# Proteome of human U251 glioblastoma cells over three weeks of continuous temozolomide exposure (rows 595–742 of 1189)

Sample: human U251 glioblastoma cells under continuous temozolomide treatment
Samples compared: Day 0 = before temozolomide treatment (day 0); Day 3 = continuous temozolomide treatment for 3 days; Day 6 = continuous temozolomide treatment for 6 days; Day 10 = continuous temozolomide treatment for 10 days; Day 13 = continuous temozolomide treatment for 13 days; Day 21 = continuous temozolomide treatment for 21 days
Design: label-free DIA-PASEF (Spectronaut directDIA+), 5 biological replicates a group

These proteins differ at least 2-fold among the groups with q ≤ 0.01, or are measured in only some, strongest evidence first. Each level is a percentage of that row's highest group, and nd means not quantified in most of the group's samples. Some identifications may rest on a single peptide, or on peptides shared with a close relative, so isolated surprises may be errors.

KLHL5	Day 0 = 100, Day 3 = 42, Day 6 = 24, Day 10 = 59, Day 13 = 52, Day 21 = 97
NUBP1	Day 0 = 84, Day 3 = 64, Day 6 = 32, Day 10 = 57, Day 13 = 70, Day 21 = 100
PTGES3	Day 0 = 100, Day 3 = 52, Day 6 = 39, Day 10 = 82, Day 13 = 84, Day 21 = 76
TDG	Day 0 = 100, Day 3 = 49, Day 6 = 63, Day 10 = 88, Day 13 = 99, Day 21 = 95
UPRT	Day 0 = 98, Day 3 = 70, Day 6 = 34, Day 10 = 48, Day 13 = 62, Day 21 = 100
RNH1	Day 0 = 95, Day 3 = 92, Day 6 = 34, Day 10 = 59, Day 13 = 94, Day 21 = 100
NOVA1	Day 0 = 56, Day 3 = 67, Day 6 = 99, Day 10 = 80, Day 13 = 100, Day 21 = 42
EEF1A1	Day 0 = 72, Day 3 = 57, Day 6 = 49, Day 10 = 55, Day 13 = 65, Day 21 = 100
CLMN	Day 0 = 39, Day 3 = 88, Day 6 = 100, Day 10 = 60, Day 13 = 62, Day 21 = 34
RBL2	Day 0 = 100, Day 3 = 44, Day 6 = 34, Day 10 = 67, Day 13 = 75, Day 21 = 72
VPS35L	Day 0 = 56, Day 3 = 76, Day 6 = 100, Day 10 = 69, Day 13 = 69, Day 21 = 43
PLPP6	Day 0 = 100, Day 3 = 99, Day 6 = 21, Day 10 = 55, Day 13 = 83, Day 21 = 47
NUTF2	Day 0 = 82, Day 3 = 66, Day 6 = 26, Day 10 = 38, Day 13 = 78, Day 21 = 100
LRP12	Day 0 = 21, Day 3 = 25, Day 6 = 100, Day 10 = 62, Day 13 = 23, Day 21 = 20
PIPOX	Day 0 = 100, Day 3 = 81, Day 6 = 48, Day 10 = 51, Day 13 = 74, Day 21 = 57
DBI	Day 0 = 82, Day 3 = 83, Day 6 = 100, Day 10 = 78, Day 13 = 82, Day 21 = 46
CHIC2	Day 0 = 78, Day 3 = 59, Day 6 = 20, Day 10 = 60, Day 13 = 71, Day 21 = 100
MTX2	Day 0 = 36, Day 3 = 50, Day 6 = 100, Day 10 = 73, Day 13 = 49, Day 21 = 38
RRP36	Day 0 = 72, Day 3 = 60, Day 6 = 56, Day 10 = 49, Day 13 = 55, Day 21 = 100
CD82	Day 0 = 29, Day 3 = 33, Day 6 = 66, Day 10 = 100, Day 13 = 69, Day 21 = 65
P4HTM	Day 0 = 90, Day 3 = 96, Day 6 = 82, Day 10 = 74, Day 13 = 100, Day 21 = 48
STEEP1	Day 0 = 70, Day 3 = 65, Day 6 = 36, Day 10 = 66, Day 13 = 66, Day 21 = 100
RAB2B	Day 0 = 46, Day 3 = 74, Day 6 = 100, Day 10 = 99, Day 13 = 64, Day 21 = 62
TMEM123	Day 0 = 60, Day 3 = 43, Day 6 = 58, Day 10 = 58, Day 13 = 62, Day 21 = 100
CDCA4	Day 0 = 30, Day 3 = 57, Day 6 = nd, Day 10 = nd, Day 13 = 40, Day 21 = 100
CYBC1	Day 0 = 100, Day 3 = 66, Day 6 = 32, Day 10 = 54, Day 13 = 72, Day 21 = 95
CEBPA	Day 0 = 100, Day 3 = 83, Day 6 = 24, Day 10 = 41, Day 13 = 43, Day 21 = 61
RAD18	Day 0 = 72, Day 3 = 56, Day 6 = 51, Day 10 = 49, Day 13 = 53, Day 21 = 100
CNN2	Day 0 = 69, Day 3 = 51, Day 6 = 45, Day 10 = 45, Day 13 = 58, Day 21 = 100
FAM83G	Day 0 = 36, Day 3 = 76, Day 6 = 94, Day 10 = 100, Day 13 = 54, Day 21 = 59
KLHL13	Day 0 = 100, Day 3 = 55, Day 6 = 49, Day 10 = 48, Day 13 = 55, Day 21 = 67
SLC38A3	Day 0 = 100, Day 3 = 90, Day 6 = 80, Day 10 = 71, Day 13 = 54, Day 21 = 31
CCT4	Day 0 = 86, Day 3 = 71, Day 6 = 49, Day 10 = 65, Day 13 = 73, Day 21 = 100
COQ8B	Day 0 = 100, Day 3 = 90, Day 6 = 40, Day 10 = 58, Day 13 = 80, Day 21 = 65
POLR1D	Day 0 = 86, Day 3 = 87, Day 6 = 29, Day 10 = 86, Day 13 = 83, Day 21 = 100
MAK16	Day 0 = 78, Day 3 = 73, Day 6 = 38, Day 10 = 43, Day 13 = 69, Day 21 = 100
COL17A1	Day 0 = 36, Day 3 = 39, Day 6 = 84, Day 10 = 100, Day 13 = 54, Day 21 = 63
EMG1	Day 0 = 96, Day 3 = 69, Day 6 = 35, Day 10 = 52, Day 13 = 67, Day 21 = 100
TDP1	Day 0 = 100, Day 3 = 61, Day 6 = 38, Day 10 = 74, Day 13 = 82, Day 21 = 79
TRIM38	Day 0 = 62, Day 3 = 93, Day 6 = 100, Day 10 = 91, Day 13 = 76, Day 21 = 43
LRRC8D	Day 0 = 100, Day 3 = 71, Day 6 = 51, Day 10 = 62, Day 13 = 65, Day 21 = 48
HSPG2	Day 0 = 100, Day 3 = 62, Day 6 = 49, Day 10 = 48, Day 13 = 61, Day 21 = 46
TMEM50B	Day 0 = 100, Day 3 = 77, Day 6 = 28, Day 10 = 60, Day 13 = 70, Day 21 = 95
DCAF5	Day 0 = 48, Day 3 = 64, Day 6 = 100, Day 10 = 96, Day 13 = 60, Day 21 = 46
RP9	Day 0 = 31, Day 3 = 88, Day 6 = 99, Day 10 = 100, Day 13 = 52, Day 21 = 57
GSKIP	Day 0 = 92, Day 3 = 74, Day 6 = 26, Day 10 = 67, Day 13 = 80, Day 21 = 100
MUTYH	Day 0 = 100, Day 3 = 82, Day 6 = nd, Day 10 = 25, Day 13 = 47, Day 21 = 55
MYBL2	Day 0 = 45, Day 3 = 100, Day 6 = 96, Day 10 = 74, Day 13 = 54, Day 21 = 65
CIB1	Day 0 = 28, Day 3 = 46, Day 6 = 74, Day 10 = 100, Day 13 = 53, Day 21 = 23
SNX30	Day 0 = 59, Day 3 = 68, Day 6 = 100, Day 10 = 85, Day 13 = 69, Day 21 = 48
PRPF40B	Day 0 = 100, Day 3 = 59, Day 6 = 37, Day 10 = 42, Day 13 = 95, Day 21 = 100
NRAS	Day 0 = 100, Day 3 = 72, Day 6 = 27, Day 10 = 48, Day 13 = 73, Day 21 = 87
ENGASE	Day 0 = 47, Day 3 = 58, Day 6 = 100, Day 10 = 96, Day 13 = 64, Day 21 = 37
TNFRSF12A	Day 0 = 33, Day 3 = 39, Day 6 = 27, Day 10 = 56, Day 13 = 57, Day 21 = 100
METTL26	Day 0 = 100, Day 3 = 89, Day 6 = 49, Day 10 = 72, Day 13 = 100, Day 21 = 58
JMJD6	Day 0 = 71, Day 3 = 58, Day 6 = 33, Day 10 = 48, Day 13 = 65, Day 21 = 100
NDUFA4	Day 0 = 86, Day 3 = 100, Day 6 = 88, Day 10 = 73, Day 13 = 82, Day 21 = 45
SFXN5	Day 0 = 58, Day 3 = 80, Day 6 = 100, Day 10 = 81, Day 13 = 93, Day 21 = 48
CIR1	Day 0 = 40, Day 3 = 38, Day 6 = nd, Day 10 = 28, Day 13 = 24, Day 21 = 100
MMS22L	Day 0 = 79, Day 3 = 77, Day 6 = 39, Day 10 = 49, Day 13 = 72, Day 21 = 100
CACUL1	Day 0 = 87, Day 3 = 60, Day 6 = 37, Day 10 = 48, Day 13 = 72, Day 21 = 100
ELOC	Day 0 = 100, Day 3 = 89, Day 6 = 42, Day 10 = 88, Day 13 = 95, Day 21 = 97
PCLAF	Day 0 = 67, Day 3 = 83, Day 6 = 63, Day 10 = 63, Day 13 = 47, Day 21 = 100
EFHD1	Day 0 = 100, Day 3 = 97, Day 6 = 65, Day 10 = 38, Day 13 = 44, Day 21 = 82
TMBIM6	Day 0 = 43, Day 3 = 57, Day 6 = 100, Day 10 = 92, Day 13 = 62, Day 21 = 57
RACK1	Day 0 = 80, Day 3 = 64, Day 6 = 43, Day 10 = 49, Day 13 = 71, Day 21 = 100
RAB22A	Day 0 = 89, Day 3 = 62, Day 6 = 25, Day 10 = 47, Day 13 = 82, Day 21 = 100
NUDT2	Day 0 = 92, Day 3 = 100, Day 6 = 26, Day 10 = 52, Day 13 = 88, Day 21 = 100
NFYA	Day 0 = 73, Day 3 = 51, Day 6 = 21, Day 10 = 30, Day 13 = 56, Day 21 = 100
BST2	Day 0 = 67, Day 3 = 94, Day 6 = 92, Day 10 = 89, Day 13 = 100, Day 21 = 42
AMOTL1	Day 0 = 45, Day 3 = 93, Day 6 = 100, Day 10 = 76, Day 13 = 69, Day 21 = 50
APOBEC3G	Day 0 = 30, Day 3 = 43, Day 6 = 42, Day 10 = 60, Day 13 = 46, Day 21 = 100
SPATA16	Day 0 = 91, Day 3 = 73, Day 6 = 36, Day 10 = 66, Day 13 = 89, Day 21 = 100
ZNF629	Day 0 = 69, Day 3 = 84, Day 6 = 100, Day 10 = 76, Day 13 = 85, Day 21 = 42
ZNF620	Day 0 = 87, Day 3 = 100, Day 6 = 30, Day 10 = 77, Day 13 = 97, Day 21 = 68
GNS	Day 0 = 73, Day 3 = 48, Day 6 = 69, Day 10 = 87, Day 13 = 100, Day 21 = 81
MRPL49	Day 0 = 61, Day 3 = 69, Day 6 = 100, Day 10 = 82, Day 13 = 60, Day 21 = 47
RPL34	Day 0 = 95, Day 3 = 83, Day 6 = 43, Day 10 = 53, Day 13 = 67, Day 21 = 100
FAU	Day 0 = 100, Day 3 = 52, Day 6 = 39, Day 10 = 54, Day 13 = 73, Day 21 = 95
ERCC1	Day 0 = 100, Day 3 = 64, Day 6 = 42, Day 10 = 58, Day 13 = 69, Day 21 = 78
EVL	Day 0 = 53, Day 3 = 100, Day 6 = 60, Day 10 = 51, Day 13 = 78, Day 21 = 35
CREB5	Day 0 = 78, Day 3 = 100, Day 6 = 45, Day 10 = 72, Day 13 = 98, Day 21 = 37
GATD3	Day 0 = 68, Day 3 = 81, Day 6 = 81, Day 10 = 92, Day 13 = 100, Day 21 = 49
JAGN1	Day 0 = 52, Day 3 = 55, Day 6 = 100, Day 10 = 63, Day 13 = 35, Day 21 = 37
MANSC1	Day 0 = 100, Day 3 = 53, Day 6 = 44, Day 10 = 55, Day 13 = 78, Day 21 = 36
SAP30BP	Day 0 = 78, Day 3 = 63, Day 6 = 43, Day 10 = 47, Day 13 = 78, Day 21 = 100
CARD19	Day 0 = 85, Day 3 = 92, Day 6 = 27, Day 10 = 100, Day 13 = 98, Day 21 = 93
INIP	Day 0 = 63, Day 3 = 59, Day 6 = 47, Day 10 = 26, Day 13 = 42, Day 21 = 100
SUPT4H1	Day 0 = 42, Day 3 = 60, Day 6 = 100, Day 10 = 58, Day 13 = 42, Day 21 = 48
FUCA2	Day 0 = 69, Day 3 = 48, Day 6 = 29, Day 10 = 39, Day 13 = 57, Day 21 = 100
IQCB1	Day 0 = nd, Day 3 = 60, Day 6 = 100, Day 10 = 73, Day 13 = 31, Day 21 = 40
IFT140	Day 0 = 100, Day 3 = 86, Day 6 = 58, Day 10 = 59, Day 13 = 95, Day 21 = 42
TK2	Day 0 = 74, Day 3 = 100, Day 6 = 56, Day 10 = 62, Day 13 = 96, Day 21 = 29
SLC39A1	Day 0 = 48, Day 3 = 81, Day 6 = 100, Day 10 = 76, Day 13 = 62, Day 21 = 63
CLN6	Day 0 = 78, Day 3 = 82, Day 6 = 66, Day 10 = 41, Day 13 = 62, Day 21 = 100
LPCAT2	Day 0 = 41, Day 3 = 45, Day 6 = 29, Day 10 = 31, Day 13 = 71, Day 21 = 100
CUSTOS	Day 0 = 56, Day 3 = 56, Day 6 = 50, Day 10 = 53, Day 13 = 44, Day 21 = 100
TMEM50A	Day 0 = 85, Day 3 = 100, Day 6 = 23, Day 10 = 79, Day 13 = 73, Day 21 = 81
EIF4H	Day 0 = 70, Day 3 = 61, Day 6 = 50, Day 10 = 37, Day 13 = 52, Day 21 = 100
RPP21	Day 0 = 65, Day 3 = 100, Day 6 = 21, Day 10 = 60, Day 13 = 85, Day 21 = 59
ANTXR1	Day 0 = 100, Day 3 = 91, Day 6 = 48, Day 10 = 71, Day 13 = 83, Day 21 = 69
GLIPR1	Day 0 = 85, Day 3 = 79, Day 6 = 30, Day 10 = 97, Day 13 = 100, Day 21 = 95
IRF3	Day 0 = 44, Day 3 = 77, Day 6 = 100, Day 10 = 90, Day 13 = 54, Day 21 = 30
PHYHIP	Day 0 = 100, Day 3 = 64, Day 6 = 25, Day 10 = 30, Day 13 = 69, Day 21 = 96
CORO2A	Day 0 = nd, Day 3 = 99, Day 6 = 100, Day 10 = 78, Day 13 = 58, Day 21 = 37
PAPSS2	Day 0 = 46, Day 3 = 62, Day 6 = 100, Day 10 = 65, Day 13 = 55, Day 21 = 42
SLC67A1	Day 0 = 50, Day 3 = 90, Day 6 = 93, Day 10 = 94, Day 13 = 100, Day 21 = 50
CTBS	Day 0 = 68, Day 3 = 63, Day 6 = 76, Day 10 = 100, Day 13 = 95, Day 21 = 47
ERCC2	Day 0 = 98, Day 3 = 72, Day 6 = 36, Day 10 = 77, Day 13 = 82, Day 21 = 100
PPTC7	Day 0 = 49, Day 3 = 68, Day 6 = 100, Day 10 = 70, Day 13 = 59, Day 21 = 41
ALDOC	Day 0 = 78, Day 3 = 64, Day 6 = 35, Day 10 = 45, Day 13 = 58, Day 21 = 100
RFX3	Day 0 = 100, Day 3 = 73, Day 6 = 51, Day 10 = 48, Day 13 = 80, Day 21 = 68
PSMD1	Day 0 = 95, Day 3 = 76, Day 6 = 49, Day 10 = 74, Day 13 = 77, Day 21 = 100
RTL8C	Day 0 = 58, Day 3 = 50, Day 6 = 44, Day 10 = 37, Day 13 = 44, Day 21 = 100
IL18	Day 0 = 76, Day 3 = 66, Day 6 = 43, Day 10 = 66, Day 13 = 86, Day 21 = 100
TNIK	Day 0 = 89, Day 3 = 91, Day 6 = 100, Day 10 = 73, Day 13 = 80, Day 21 = 48
C5orf22	Day 0 = 56, Day 3 = 57, Day 6 = 37, Day 10 = 60, Day 13 = 62, Day 21 = 100
ITGB6	Day 0 = 100, Day 3 = 54, Day 6 = 40, Day 10 = 33, Day 13 = 47, Day 21 = 99
PRPS1	Day 0 = 83, Day 3 = 87, Day 6 = 40, Day 10 = 71, Day 13 = 86, Day 21 = 100
TTC28	Day 0 = 83, Day 3 = 100, Day 6 = 79, Day 10 = 71, Day 13 = 86, Day 21 = 47
ISCU	Day 0 = 87, Day 3 = 72, Day 6 = 39, Day 10 = 53, Day 13 = 80, Day 21 = 100
FEM1A	Day 0 = 84, Day 3 = 49, Day 6 = 55, Day 10 = 67, Day 13 = 78, Day 21 = 100
POLR2K	Day 0 = 22, Day 3 = 23, Day 6 = nd, Day 10 = nd, Day 13 = 35, Day 21 = 100
MOCS3	Day 0 = 71, Day 3 = 48, Day 6 = 44, Day 10 = 74, Day 13 = 100, Day 21 = 70
SPG21	Day 0 = 77, Day 3 = 61, Day 6 = 40, Day 10 = 70, Day 13 = 75, Day 21 = 100
CFAP20	Day 0 = 100, Day 3 = 94, Day 6 = 37, Day 10 = 44, Day 13 = 82, Day 21 = 95
PARD6B	Day 0 = 74, Day 3 = 60, Day 6 = 43, Day 10 = 56, Day 13 = 72, Day 21 = 100
SKA1	Day 0 = 44, Day 3 = 65, Day 6 = 100, Day 10 = 96, Day 13 = 58, Day 21 = 79
CD109	Day 0 = 50, Day 3 = 55, Day 6 = 100, Day 10 = 58, Day 13 = 55, Day 21 = 49
CORO1C	Day 0 = 84, Day 3 = 71, Day 6 = 49, Day 10 = 74, Day 13 = 97, Day 21 = 100
BTBD1	Day 0 = 100, Day 3 = 46, Day 6 = 24, Day 10 = 72, Day 13 = 75, Day 21 = 100
MRC2	Day 0 = 80, Day 3 = 100, Day 6 = 60, Day 10 = 63, Day 13 = 83, Day 21 = 50
MSRB2	Day 0 = 100, Day 3 = 76, Day 6 = 45, Day 10 = 78, Day 13 = 97, Day 21 = 55
RELB	Day 0 = 32, Day 3 = 45, Day 6 = 100, Day 10 = 67, Day 13 = 49, Day 21 = 53
CCDC91	Day 0 = 67, Day 3 = 69, Day 6 = 30, Day 10 = 100, Day 13 = 95, Day 21 = 90
ACTA2	Day 0 = 51, Day 3 = 54, Day 6 = 100, Day 10 = 80, Day 13 = 62, Day 21 = 44
TRIAP1	Day 0 = 91, Day 3 = 90, Day 6 = 36, Day 10 = 88, Day 13 = 99, Day 21 = 100
CDHR2	Day 0 = 79, Day 3 = 83, Day 6 = 100, Day 10 = 92, Day 13 = 84, Day 21 = 46
NDRG2	Day 0 = 57, Day 3 = 100, Day 6 = 87, Day 10 = 62, Day 13 = 81, Day 21 = 44
CCN1	Day 0 = 43, Day 3 = 38, Day 6 = 48, Day 10 = 50, Day 13 = 47, Day 21 = 100
MFSD2A	Day 0 = 100, Day 3 = nd, Day 6 = 52, Day 10 = 58, Day 13 = 53, Day 21 = 38
PRKAG2	Day 0 = 40, Day 3 = 59, Day 6 = 90, Day 10 = 72, Day 13 = 75, Day 21 = 100
MEAK7	Day 0 = 56, Day 3 = 78, Day 6 = 100, Day 10 = 73, Day 13 = 67, Day 21 = 46
ABT1	Day 0 = 73, Day 3 = 51, Day 6 = 67, Day 10 = 49, Day 13 = 59, Day 21 = 100
PTS	Day 0 = 48, Day 3 = 67, Day 6 = 100, Day 10 = 91, Day 13 = 72, Day 21 = 67
CA13	Day 0 = 48, Day 3 = 63, Day 6 = 100, Day 10 = 98, Day 13 = 89, Day 21 = 62
FBXL18	Day 0 = 60, Day 3 = 75, Day 6 = 100, Day 10 = 71, Day 13 = 58, Day 21 = 47
COMMD6	Day 0 = 97, Day 3 = 99, Day 6 = 37, Day 10 = 59, Day 13 = 100, Day 21 = 96